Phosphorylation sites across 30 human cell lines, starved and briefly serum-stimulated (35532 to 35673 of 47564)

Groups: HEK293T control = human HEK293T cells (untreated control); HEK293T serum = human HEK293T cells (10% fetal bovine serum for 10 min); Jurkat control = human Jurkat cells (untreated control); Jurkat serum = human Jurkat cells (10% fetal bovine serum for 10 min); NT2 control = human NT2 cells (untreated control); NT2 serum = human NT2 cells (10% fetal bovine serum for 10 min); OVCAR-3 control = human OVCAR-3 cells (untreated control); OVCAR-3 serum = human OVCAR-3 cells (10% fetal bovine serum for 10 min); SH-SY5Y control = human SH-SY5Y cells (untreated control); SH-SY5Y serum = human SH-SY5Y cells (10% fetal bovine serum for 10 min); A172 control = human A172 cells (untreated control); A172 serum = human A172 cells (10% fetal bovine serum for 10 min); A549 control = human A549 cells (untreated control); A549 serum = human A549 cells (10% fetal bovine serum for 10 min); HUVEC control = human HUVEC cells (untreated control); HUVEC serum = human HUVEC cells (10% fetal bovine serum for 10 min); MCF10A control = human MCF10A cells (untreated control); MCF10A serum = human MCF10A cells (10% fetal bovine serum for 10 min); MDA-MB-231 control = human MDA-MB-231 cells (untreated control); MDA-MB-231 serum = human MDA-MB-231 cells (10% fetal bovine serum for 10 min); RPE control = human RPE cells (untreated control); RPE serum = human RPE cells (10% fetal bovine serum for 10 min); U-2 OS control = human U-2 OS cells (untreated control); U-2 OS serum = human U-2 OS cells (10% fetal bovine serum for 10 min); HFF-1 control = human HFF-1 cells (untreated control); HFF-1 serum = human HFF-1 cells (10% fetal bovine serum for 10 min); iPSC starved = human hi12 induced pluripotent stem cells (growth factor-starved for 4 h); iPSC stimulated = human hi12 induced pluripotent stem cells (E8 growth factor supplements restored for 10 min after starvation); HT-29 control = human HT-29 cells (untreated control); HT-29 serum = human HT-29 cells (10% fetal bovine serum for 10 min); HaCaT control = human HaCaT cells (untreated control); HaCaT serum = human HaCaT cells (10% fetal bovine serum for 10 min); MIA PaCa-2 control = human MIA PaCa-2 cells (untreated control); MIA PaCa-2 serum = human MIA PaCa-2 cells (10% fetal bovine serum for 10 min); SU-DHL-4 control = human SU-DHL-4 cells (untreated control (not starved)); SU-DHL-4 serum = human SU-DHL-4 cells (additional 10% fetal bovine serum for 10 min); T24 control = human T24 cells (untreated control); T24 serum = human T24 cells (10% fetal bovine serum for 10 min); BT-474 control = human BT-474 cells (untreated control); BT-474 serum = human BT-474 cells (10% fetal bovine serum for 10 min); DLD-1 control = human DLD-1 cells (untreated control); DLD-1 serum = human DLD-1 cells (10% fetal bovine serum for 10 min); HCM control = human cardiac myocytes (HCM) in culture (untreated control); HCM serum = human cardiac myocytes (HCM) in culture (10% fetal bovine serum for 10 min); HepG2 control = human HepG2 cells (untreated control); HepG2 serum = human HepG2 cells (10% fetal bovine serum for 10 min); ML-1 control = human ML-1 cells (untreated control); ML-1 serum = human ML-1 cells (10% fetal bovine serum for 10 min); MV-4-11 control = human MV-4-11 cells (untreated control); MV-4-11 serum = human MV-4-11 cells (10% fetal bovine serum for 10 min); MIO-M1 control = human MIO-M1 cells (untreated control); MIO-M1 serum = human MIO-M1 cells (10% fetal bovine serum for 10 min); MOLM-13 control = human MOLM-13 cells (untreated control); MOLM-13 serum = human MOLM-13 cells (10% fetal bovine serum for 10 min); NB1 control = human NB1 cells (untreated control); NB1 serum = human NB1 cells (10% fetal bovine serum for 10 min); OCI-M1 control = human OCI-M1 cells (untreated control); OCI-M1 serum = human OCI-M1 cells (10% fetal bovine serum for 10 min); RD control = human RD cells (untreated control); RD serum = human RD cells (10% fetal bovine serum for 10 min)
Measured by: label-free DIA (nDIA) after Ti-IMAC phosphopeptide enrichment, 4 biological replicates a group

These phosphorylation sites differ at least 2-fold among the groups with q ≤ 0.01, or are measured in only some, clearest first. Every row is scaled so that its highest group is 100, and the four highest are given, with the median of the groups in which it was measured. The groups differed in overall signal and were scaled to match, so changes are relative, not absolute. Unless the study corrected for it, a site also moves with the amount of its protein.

Breast cancer type 1 susceptibility protein (BRCA1 S470) [P38398]: SU-DHL-4 control (100), SU-DHL-4 serum (97), HEK293T control (45), Jurkat control (38), median of 14 (18); Conserved oligomeric Golgi complex subunit 3 (COG3 S511) [Q96JB2]: Jurkat control (100), Jurkat serum (65), NB1 control (13), NB1 serum (3); Spectrin alpha chain, non-erythrocytic 1 (SPTAN1 S289) [Q13813]: HCM control (100), HCM serum (82), RD control (20), RD serum (15), median of 8 (4); Breast cancer anti-estrogen resistance protein 1 (BCAR1 Y327) [P56945]: MIA PaCa-2 control (100), HaCaT serum (71), MIA PaCa-2 serum (55), HaCaT control (16), median of 6 (16); Serine/threonine-protein kinase PAK 3 (PAK3 S227) [O75914]: NB1 control (100), NB1 serum (93), ML-1 serum (41), ML-1 control (3); Membrane-associated guanylate kinase, WW and PDZ domain-containing protein 2 (MAGI2 S1345) [Q86UL8]: HFF-1 control (100), HFF-1 serum (50), iPSC stimulated (2), iPSC starved (2); Serine/threonine-protein kinase SIK3 (SIK3 S42) [Q9Y2K2]: SH-SY5Y control (100), T24 control (53), HEK293T control (16), Jurkat serum (12), median of 12 (8); Pleckstrin homology-like domain family B member 2 (PHLDB2 S524) [Q86SQ0]: MCF10A serum (100), MCF10A control (26), iPSC stimulated (7), iPSC starved (3); Nucleolar protein 4-like (NOL4L S146) [Q96MY1]: HT-29 serum (100), HT-29 control (88), HepG2 serum (35), HepG2 control (34), median of 8 (16); Msx2-interacting protein (SPEN S1906) [Q96T58]: T24 serum (100), T24 control (2); Nuclear receptor coactivator 1 (NCOA1 T1099) [Q15788]: HUVEC serum (100), HUVEC control (52), HT-29 serum (10), HT-29 control (8); Vesicle-trafficking protein SEC22b (SEC22B S164) [O75396]: OVCAR-3 control (100), T24 serum (87), T24 control (87), HEK293T control (59), median of 18 (34); Tensin-3 (TNS3 S877) [Q68CZ2]: HFF-1 control (100), RPE control (62), T24 serum (15), T24 control (13), median of 6 (13); Anaphase-promoting complex subunit 1 (ANAPC1 T1722) [Q9H1A4]: SH-SY5Y control (100), MOLM-13 serum (58), SU-DHL-4 serum (51), RD serum (51), median of 18 (25); Signal-induced proliferation-associated 1-like protein 2 (SIPA1L2 T1086) [Q9P2F8]: OVCAR-3 control (100), OVCAR-3 serum (99), ML-1 serum (46), ML-1 control (22), median of 8 (9); Membrane-associated phosphatidylinositol transfer protein 3 (PITPNM3 S58) [Q9BZ71]: HaCaT control (100), HaCaT serum (73), MCF10A serum (61), MCF10A control (38), median of 10 (15); Folliculin-interacting protein 1 (FNIP1 S594) [Q8TF40]: Jurkat control (100), Jurkat serum (40), MV-4-11 serum (14), SU-DHL-4 control (13), median of 8 (12); 2'-5'-oligoadenylate synthase 3 (OAS3 S385) [Q9Y6K5]: HT-29 control (100), HCM control (65), HT-29 serum (59), HCM serum (2); Protein patched homolog 1 (PTCH1 S18) [Q13635]: SH-SY5Y control (100), SH-SY5Y serum (68), NT2 control (39), RD serum (25), median of 8 (25); Integrator complex subunit 13 (INTS13 S227) [Q9NVM9]: NT2 serum (100), SU-DHL-4 control (79), OCI-M1 control (61), NT2 control (55), median of 8 (41); Tensin-1 (TNS1 S1413) [Q9HBL0]: HFF-1 control (100), RPE control (59), RPE serum (35), HUVEC control (23), median of 6 (23); Nuclear factor 1 A-type (NFIA S287) [Q12857]: OCI-M1 serum (100), OCI-M1 control (78), U-2 OS serum (74), HUVEC serum (70), median of 22 (26).
Mitotic-spindle organizing protein 2B (MZT2B S126) [Q6NZ67]: HEK293T control (100), HEK293T serum (37), OVCAR-3 control (23), OVCAR-3 serum (9); E3 ubiquitin-protein ligase RLIM (RLIM S276) [Q9NVW2]: U-2 OS serum (100), T24 serum (59), HCM serum (17), HFF-1 serum (16), median of 16 (8); Phosphoinositide 3-kinase adapter protein 1 (PIK3AP1 Y694) [Q6ZUJ8]: MV-4-11 control (100), MV-4-11 serum (85), SU-DHL-4 control (62), SU-DHL-4 serum (54), median of 8 (44); Integral membrane protein GPR137C (GPR137C S4) [Q8N3F9]: OCI-M1 serum (100), HepG2 serum (72), OCI-M1 control (60), HepG2 control (30), median of 6 (30); Nuclear mitotic apparatus protein 1 (NUMA1 S1750) [Q14980]: T24 serum (100), OCI-M1 control (84), OCI-M1 serum (68), SH-SY5Y serum (46), median of 6 (46); Ribonuclease H1 (RNASEH1 S74) [O60930]: MIA PaCa-2 control (100), Jurkat control (89), MIA PaCa-2 serum (64), T24 serum (64), median of 14 (32); Growth arrest-specific protein 2 (GAS2 S185) [O43903]: HepG2 serum (100), HepG2 control (80), RD serum (10), RD control (9); Neuron navigator 3 (NAV3 T842) [Q8IVL0]: MDA-MB-231 serum (100), MDA-MB-231 control (75), RD serum (67), A172 serum (57), median of 22 (23); F-actin-uncapping protein LRRC16A (CARMIL1 S1068) [Q5VZK9]: HCM control (100), MCF10A control (84), OVCAR-3 control (72), MCF10A serum (68), median of 10 (40); Protein PRRC2A (PRRC2A T610) [P48634]: NB1 serum (100), NB1 control (92), HepG2 serum (81), HCM serum (76), median of 60 (45); IQ calmodulin-binding motif-containing protein 1 (IQCB1 S472) [Q15051]: SU-DHL-4 serum (100), OCI-M1 control (86), HEK293T control (80), SU-DHL-4 control (66), median of 10 (56); 5'-AMP-activated protein kinase subunit beta-2 (PRKAB2 S158) [O43741]: NB1 control (100), NB1 serum (79), HepG2 control (37), HepG2 serum (8), median of 6 (8); Sodium bicarbonate cotransporter 3 (SLC4A7 S271) [Q9Y6M7]: HCM serum (100), HCM control (83), HFF-1 serum (3), HFF-1 control (3); RuvB-like 2 (RUVBL2 T222) [Q9Y230]: SU-DHL-4 control (100), SU-DHL-4 serum (78), Jurkat serum (4), Jurkat control (2); Rho guanine nucleotide exchange factor TIAM1 (TIAM1 S298) [Q13009]: MDA-MB-231 control (100), MDA-MB-231 serum (68), U-2 OS control (6), U-2 OS serum (3); Clathrin interactor 1 (CLINT1 S245) [Q14677]: Jurkat serum (100), Jurkat control (96), OVCAR-3 control (11), OVCAR-3 serum (8); Kinesin-like protein KIF23 (KIF23 T927) [Q02241]: T24 serum (100), A172 serum (96), A172 control (66), U-2 OS serum (64), median of 24 (11); Adenomatous polyposis coli protein (APC S2207) [P25054]: HEK293T control (100), HEK293T serum (56), ML-1 serum (25), OVCAR-3 serum (22), median of 12 (16); Centrosomal protein of 170 kDa protein B (CEP170B Y672) [Q9Y4F5]: HUVEC control (100), HUVEC serum (32), DLD-1 control (4), BT-474 control (4), median of 6 (4); Serine/threonine-protein kinase MARK2 (MARK2 S533) [Q7KZI7]: BT-474 control (100), NT2 serum (83), NT2 control (82), BT-474 serum (59), median of 20 (28); Protein tweety homolog 1 (TTYH1 S449) [Q9H313]: HepG2 control (100), HepG2 serum (96), NT2 serum (21), NT2 control (16), median of 8 (14); Neuroblast differentiation-associated protein AHNAK (AHNAK T376) [Q09666]: HFF-1 serum (100), HFF-1 control (<1).
Signal-induced proliferation-associated 1-like protein 3 (SIPA1L3 T968) [O60292]: A172 control (100), HUVEC control (67), A172 serum (34), RPE control (26), median of 8 (21); Galectin-related protein (LGALSL S22) [Q3ZCW2]: OVCAR-3 serum (100), U-2 OS serum (87), U-2 OS control (85), OVCAR-3 control (42), median of 6 (42); Zinc finger protein 687 (ZNF687 S1099) [Q8N1G0]: HaCaT serum (100), HaCaT control (<1); Nucleoside diphosphate kinase B (NME2 S99) [P22392]: SU-DHL-4 control (100), SU-DHL-4 serum (91), HT-29 control (71), HT-29 serum (58), median of 22 (26); Chromodomain-helicase-DNA-binding protein 9 (CHD9 S2286) [Q3L8U1]: HaCaT serum (100), MDA-MB-231 serum (64), T24 control (51), HEK293T control (47), median of 16 (36); Zinc finger protein basonuclin-2 (BNC2 S937) [Q6ZN30]: RPE serum (100), OVCAR-3 serum (67), U-2 OS serum (57), OVCAR-3 control (42), median of 14 (33); Unconventional myosin-XVIIIa (MYO18A S1070) [Q92614]: DLD-1 control (100), DLD-1 serum (2); Sodium/potassium-transporting ATPase subunit alpha-3 (ATP1A3 S933) [P13637]: MCF10A control (100), MCF10A serum (61), NB1 control (33), OVCAR-3 serum (32), median of 10 (21); Protein transport protein Sec24B (SEC24B S2) [O95487]: OVCAR-3 serum (100), HaCaT control (98), A172 serum (87), BT-474 control (86), median of 16 (57); Epidermal growth factor receptor substrate 15-like 1 (EPS15L1 S372) [Q9UBC2]: NB1 control (100), NB1 serum (2); Deoxynucleotidyltransferase terminal-interacting protein 2 (DNTTIP2 S324) [Q5QJE6]: iPSC stimulated (100), iPSC starved (85), A549 serum (50), A549 control (38), median of 20 (14); Caspase recruitment domain-containing protein 11 (CARD11 S562) [Q9BXL7]: HUVEC control (100), HUVEC serum (71), A172 serum (53), A172 control (46), median of 6 (46); Deformed epidermal autoregulatory factor 1 homolog (DEAF1 S211) [O75398]: OCI-M1 control (100), OCI-M1 serum (84), iPSC stimulated (22), iPSC starved (20), median of 6 (20); Fibronectin type-III domain-containing protein 3A (FNDC3A S234) [Q9Y2H6]: SH-SY5Y serum (100), OCI-M1 control (96), U-2 OS serum (82), SH-SY5Y control (70), median of 10 (50); DNA-binding protein Ikaros (IKZF1 S289) [Q13422]: SU-DHL-4 serum (100), SU-DHL-4 control (68), MV-4-11 control (43), Jurkat serum (32), median of 8 (27); Zinc finger protein GLI2 (GLI2 S1011) [P10070]: U-2 OS serum (100), ML-1 serum (12), U-2 OS control (5), HFF-1 serum (3), median of 8 (3); Synaptotagmin-17 (SYT17 S110) [Q9BSW7]: NB1 serum (100), ML-1 serum (82), ML-1 control (54), NB1 control (43), median of 14 (23); APC membrane recruitment protein 3 (AMER3 T407) [Q8N944]: NB1 serum (100), NB1 control (56), SH-SY5Y control (5), SH-SY5Y serum (4); Origin recognition complex subunit 1 (ORC1 S182) [Q13415]: MOLM-13 serum (100), MOLM-13 control (91), OCI-M1 control (87), OCI-M1 serum (79), median of 10 (42); Microtubule-actin cross-linking factor 1, isoforms 1/2/3/4/5 (MACF1 S6353) [Q9UPN3]: HFF-1 control (100), NB1 control (53), MIO-M1 control (50), HFF-1 serum (45), median of 18 (27); Pleckstrin homology-like domain family B member 1 (PHLDB1 T477) [Q86UU1]: T24 control (100), MDA-MB-231 control (18), T24 serum (7), MDA-MB-231 serum (<1); Mitochondrial-processing peptidase subunit alpha (PMPCA Y39) [Q10713]: MCF10A control (100), MCF10A serum (63), MDA-MB-231 serum (55), HepG2 serum (46), median of 18 (14).
Reticulon-4 (RTN4 S993) [Q9NQC3]: SH-SY5Y serum (100), SH-SY5Y control (71), BT-474 serum (28), RD control (12), median of 6 (12); RecQ-mediated genome instability protein 2 (RMI2 S20) [Q96E14]: MIO-M1 serum (100), BT-474 control (91), MIO-M1 control (85), T24 control (68), median of 18 (39); Proteasome subunit beta type-7 (PSMB7 T44) [Q99436]: MIO-M1 control (100), HFF-1 control (80), MIO-M1 serum (70), HFF-1 serum (66), median of 18 (23); HMG box transcription factor BBX (BBX T568) [Q8WY36]: OVCAR-3 control (100), HT-29 control (54), HT-29 serum (11), OVCAR-3 serum (2); MAP/microtubule affinity-regulating kinase 3 (MARK3 S396) [P27448]: SH-SY5Y control (100), OVCAR-3 control (87), OVCAR-3 serum (67), SH-SY5Y serum (66), median of 8 (19); Palmitoyltransferase ZDHHC2 (ZDHHC2 S331) [Q9UIJ5]: HFF-1 control (100), RPE control (99), HUVEC control (89), MIO-M1 control (82), median of 24 (43); Uncharacterized bromodomain-containing protein 10 (BRD10 T599) [Q5HYC2]: SH-SY5Y control (100), HUVEC control (52), HCM control (40), HFF-1 control (31), median of 18 (15); Actin-binding LIM protein 3 (ABLIM3 S585) [O94929]: MCF10A control (100), HCM control (81), MCF10A serum (64), HCM serum (35), median of 6 (35); Protein FAM117B (FAM117B S194) [Q6P1L5]: NT2 serum (100), HT-29 serum (76), HT-29 control (70), OVCAR-3 control (66), median of 36 (27); ATP-dependent RNA helicase DDX3X (DDX3X S543) [O00571]: SU-DHL-4 control (100), SU-DHL-4 serum (72), OCI-M1 control (34), MOLM-13 serum (29), median of 6 (29); Denticleless protein homolog (DTL S425) [Q9NZJ0]: NT2 control (100), MDA-MB-231 control (74), T24 control (66), NT2 serum (63), median of 6 (63); Beta-adrenergic receptor kinase 1 (GRK2 S685) [P25098]: OVCAR-3 control (100), OVCAR-3 serum (34), MV-4-11 serum (30), U-2 OS serum (11), median of 8 (10); Rho guanine nucleotide exchange factor 28 (ARHGEF28 S773) [Q8N1W1]: HT-29 control (100), HT-29 serum (82), T24 serum (26), T24 control (2); NUAK family SNF1-like kinase 2 (NUAK2 Y165) [Q9H093]: NT2 serum (100), NT2 control (95), A549 control (37), A549 serum (37), median of 12 (19); Coiled-coil domain-containing protein 9B (CCDC9B S423) [Q6ZUT6]: U-2 OS control (100), U-2 OS serum (67), T24 control (22), T24 serum (1); Fibroblast growth factor receptor substrate 2 (FRS2 T135) [Q8WU20]: BT-474 serum (100), A172 serum (91), A172 control (54), SH-SY5Y serum (19), median of 6 (19); Adenomatous polyposis coli protein (APC Y825) [P25054]: RD serum (100), OVCAR-3 serum (92), iPSC stimulated (84), iPSC starved (60), median of 12 (52); Protein ELYS (AHCTF1 S1216) [Q8WYP5]: SH-SY5Y control (100), HaCaT control (97), A549 control (82), RPE serum (56), median of 58 (19); Transcription factor Gibbin (AHDC1 S1458) [Q5TGY3]: RD control (100), NT2 control (60), RD serum (47), NT2 serum (47), median of 14 (12); Partitioning defective 6 homolog alpha (PARD6A S109) [Q9NPB6]: T24 control (100), OVCAR-3 control (85), OVCAR-3 serum (63), DLD-1 control (50), median of 12 (28); Protein Shroom3 (SHROOM3 T1481) [Q8TF72]: DLD-1 control (100), BT-474 serum (90), BT-474 control (75), RD control (43), median of 8 (32); Protein bassoon (BSN S252) [Q9UPA5]: NB1 control (100), NB1 serum (70), SH-SY5Y serum (38), SH-SY5Y control (34), median of 6 (34).
Filamin-A (FLNA T1739) [P21333]: BT-474 control (100), MOLM-13 control (95), BT-474 serum (69), MV-4-11 serum (67), median of 10 (49); PDZ and LIM domain protein 3 (PDLIM3 S264) [Q53GG5]: RD serum (100), RD control (86), HUVEC control (24), HUVEC serum (2); Dystonin (DST T7438) [Q03001]: HUVEC serum (100), HUVEC control (1); Netrin receptor UNC5A (UNC5A S401) [Q6ZN44]: NB1 control (100), NB1 serum (64), SH-SY5Y control (6), SH-SY5Y serum (6); Zinc finger protein 518A (ZNF518A S437) [Q6AHZ1]: OCI-M1 serum (100), OCI-M1 control (70), HepG2 serum (34), HepG2 control (2); Shugoshin 2 (SGO2 S1140) [Q562F6]: RD control (100), RD serum (55), MIO-M1 control (2), MIO-M1 serum (2); Neuron navigator 2 (NAV2 S1613) [Q8IVL1]: NT2 control (100), OVCAR-3 control (51), OVCAR-3 serum (5), NT2 serum (3); Histone-lysine N-methyltransferase NSD3 (NSD3 T638) [Q9BZ95]: HCM serum (100), A172 control (11), HCM control (10), A172 serum (6), median of 6 (6); Actin-binding LIM protein 1 (ABLIM1 S540) [O14639]: HT-29 serum (100), HaCaT control (82), HT-29 control (76), SH-SY5Y control (47), median of 8 (32); WD repeat and FYVE domain-containing protein 3 (WDFY3 S17) [Q8IZQ1]: OVCAR-3 serum (100), OVCAR-3 control (55), iPSC starved (17), iPSC stimulated (15), median of 6 (15); Proteasome subunit alpha type-7 (PSMA7 T77) [O14818]: RD control (100), RD serum (76), DLD-1 control (53), DLD-1 serum (29), median of 6 (29); PDZ domain-containing protein 2 (PDZD2 S1988) [O15018]: NB1 serum (100), NB1 control (31), BT-474 serum (24), BT-474 control (18), median of 6 (18); Histone-lysine N-methyltransferase SETD2 (SETD2 T2101) [Q9BYW2]: HEK293T control (100), HEK293T serum (93), MOLM-13 control (93), NT2 control (84), median of 20 (52); Zinc finger protein 40 (HIVEP1 T575) [P15822]: SU-DHL-4 control (100), SU-DHL-4 serum (85), Jurkat control (70), Jurkat serum (2); Microprocessor complex subunit DGCR8 (DGCR8 S271) [Q8WYQ5]: U-2 OS serum (100), Jurkat serum (95), iPSC stimulated (80), Jurkat control (57), median of 18 (32); PAS domain-containing serine/threonine-protein kinase (PASK S115) [Q96RG2]: MV-4-11 control (100), MV-4-11 serum (93), OCI-M1 control (41), OCI-M1 serum (32), median of 6 (32); 5'-3' DNA helicase ZGRF1 (ZGRF1 Y860) [Q86YA3]: MV-4-11 serum (100), Jurkat serum (70), SU-DHL-4 serum (66), MV-4-11 control (49), median of 10 (29); Chromodomain-helicase-DNA-binding protein 8 (CHD8 T1990) [Q9HCK8]: SH-SY5Y control (100), SH-SY5Y serum (73), BT-474 control (58), NT2 control (28), median of 6 (28); CDKN2A-interacting protein (CDKN2AIP S402) [Q9NXV6]: SU-DHL-4 control (100), SU-DHL-4 serum (86), OVCAR-3 serum (18), ML-1 serum (17), median of 10 (12); Serine-rich coiled-coil domain-containing protein 2 (CCSER2 S199) [Q9H7U1]: HEK293T control (100), HT-29 serum (80), Jurkat control (77), HaCaT serum (65), median of 10 (39); Signal-induced proliferation-associated 1-like protein 1 (SIPA1L1 S1454) [O43166]: A172 serum (100), A172 control (99), MDA-MB-231 serum (78), MV-4-11 serum (38), median of 14 (17); BAR/IMD domain-containing adapter protein 2 (BAIAP2 T303) [Q9UQB8]: HaCaT control (100), HaCaT serum (61), HUVEC control (14), iPSC stimulated (11), median of 6 (11).
Zinc finger and BTB domain-containing protein 2 (ZBTB2 S488) [Q8N680]: MOLM-13 control (100), HepG2 control (86), MOLM-13 serum (83), Jurkat serum (78), median of 10 (75); Phosphatidylinositol 4-phosphate 3-kinase C2 domain-containing subunit beta (PIK3C2B T279) [O00750]: T24 control (100), T24 serum (64), HaCaT serum (43), HaCaT control (36), median of 28 (12); Ankyrin repeat and IBR domain-containing protein 1 (ANKIB1 T290) [Q9P2G1]: OCI-M1 control (100), OCI-M1 serum (87), SH-SY5Y control (13), SH-SY5Y serum (10); Dedicator of cytokinesis protein 7 (DOCK7 S439) [Q96N67]: MCF10A control (100), MIA PaCa-2 control (56), HaCaT serum (54), MIA PaCa-2 serum (54), median of 10 (8); Protein CASC3 (CASC3 T127) [O15234]: SU-DHL-4 control (100), OVCAR-3 control (88), HEK293T control (79), SU-DHL-4 serum (75), median of 8 (74); Lysine-specific demethylase 5D (KDM5D S884) [Q9BY66]: HepG2 serum (100), HepG2 control (97), DLD-1 serum (82), Jurkat serum (79), median of 12 (51); Zinc finger Ran-binding domain-containing protein 2 (ZRANB2 T90) [O95218]: SU-DHL-4 control (100), SU-DHL-4 serum (60), OCI-M1 control (42), OCI-M1 serum (32), median of 16 (11); Mitogen-activated protein kinase kinase kinase 20 (MAP3K20 S302) [Q9NYL2]: SU-DHL-4 control (100), SU-DHL-4 serum (64), OCI-M1 control (16), OCI-M1 serum (14), median of 6 (14); Casein kinase I isoform delta (CSNK1D T337) [P48730]: BT-474 control (100), BT-474 serum (79), HCM control (39), HCM serum (29), median of 12 (21); Adenosine 3'-phospho 5'-phosphosulfate transporter 1 (SLC35B2 S137) [Q8TB61]: Jurkat control (100), Jurkat serum (78), HCM control (30), SU-DHL-4 serum (21), median of 10 (19); Calcium-dependent secretion activator 2 (CADPS2 S60) [Q86UW7]: HUVEC serum (100), HUVEC control (1); Rho guanine nucleotide exchange factor TIAM2 (TIAM2 S445) [Q8IVF5]: iPSC starved (100), RD control (57), SH-SY5Y control (54), SH-SY5Y serum (38), median of 18 (19); Protein MTSS 1 (MTSS1 S460) [O43312]: HepG2 serum (100), MCF10A control (69), HUVEC control (65), HUVEC serum (59), median of 8 (57); Anaphase-promoting complex subunit 2 (ANAPC2 T320) [Q9UJX6]: T24 serum (100), SH-SY5Y control (66), HaCaT serum (64), HaCaT control (60), median of 22 (17); Tubulin alpha-1B chain (TUBA1B S158) [P68363]: MOLM-13 serum (100), MOLM-13 control (93), SU-DHL-4 control (88), MCF10A serum (73), median of 16 (37); Integrin beta-4 (ITGB4 T971) [P16144]: MCF10A control (100), HaCaT serum (81), MCF10A serum (66), DLD-1 control (51), median of 16 (33); E3 ubiquitin-protein ligase TRIP12 (TRIP12 S1248) [Q14669]: Jurkat control (100), MDA-MB-231 serum (91), Jurkat serum (72), U-2 OS serum (58), median of 34 (23); Mediator of RNA polymerase II transcription subunit 1 (MED1 Y1456) [Q15648]: NT2 serum (100), SU-DHL-4 control (16), HFF-1 control (15), SU-DHL-4 serum (12), median of 12 (9); F-BAR domain only protein 2 (FCHO2 S380) [Q0JRZ9]: HCM control (100), OVCAR-3 serum (65), OVCAR-3 control (62), HT-29 control (51), median of 12 (20); Deubiquitinase MYSM1 (MYSM1 T56) [Q5VVJ2]: iPSC stimulated (100), iPSC starved (68), NT2 serum (20), NT2 control (3); Centrosomal protein of 290 kDa (CEP290 S1610) [O15078]: HEK293T control (100), HEK293T serum (81), Jurkat control (66), Jurkat serum (59), median of 8 (35); [F-actin]-monooxygenase MICAL2 (MICAL2 S932) [O94851]: T24 control (100), T24 serum (47), MIO-M1 control (46), HT-29 control (32), median of 14 (23).
Cytosol aminopeptidase (LAP3 T211) [P28838]: HepG2 control (100), HepG2 serum (73), Jurkat serum (36), Jurkat control (19), median of 6 (19); Disabled homolog 2-interacting protein (DAB2IP S949) [Q5VWQ8]: OVCAR-3 serum (100), OVCAR-3 control (1); Pericentrin (PCNT S3292) [O95613]: OCI-M1 control (100), OCI-M1 serum (86), MOLM-13 serum (57), MOLM-13 control (50), median of 8 (44); Protein phosphatase Slingshot homolog 2 (SSH2 S459) [Q76I76]: ML-1 serum (100), ML-1 control (1); Zinc finger and BTB domain-containing protein 44 (ZBTB44 S204) [Q8NCP5]: OCI-M1 serum (100), MV-4-11 serum (48), MV-4-11 control (45), MOLM-13 serum (34), median of 10 (6); Deubiquitinase MYSM1 (MYSM1 S242) [Q5VVJ2]: NT2 control (100), NT2 serum (77), MV-4-11 control (6), MV-4-11 serum (5); Microtubule-associated protein 2 (MAP2 S701) [P11137]: ML-1 control (100), NB1 control (63), NB1 serum (53), MIO-M1 control (47), median of 10 (41); MAP7 domain-containing protein 3 (MAP7D3 S13) [Q8IWC1]: MDA-MB-231 control (100), MDA-MB-231 serum (61), iPSC stimulated (9), iPSC starved (1); Protein phosphatase Slingshot homolog 2 (SSH2 S1227) [Q76I76]: SU-DHL-4 control (100), NB1 control (78), SU-DHL-4 serum (72), A172 control (57), median of 24 (35); Protein DOP1B (DOP1B S596) [Q9Y3R5]: Jurkat control (100), Jurkat serum (78), MIA PaCa-2 serum (53), MIA PaCa-2 control (25), median of 10 (10).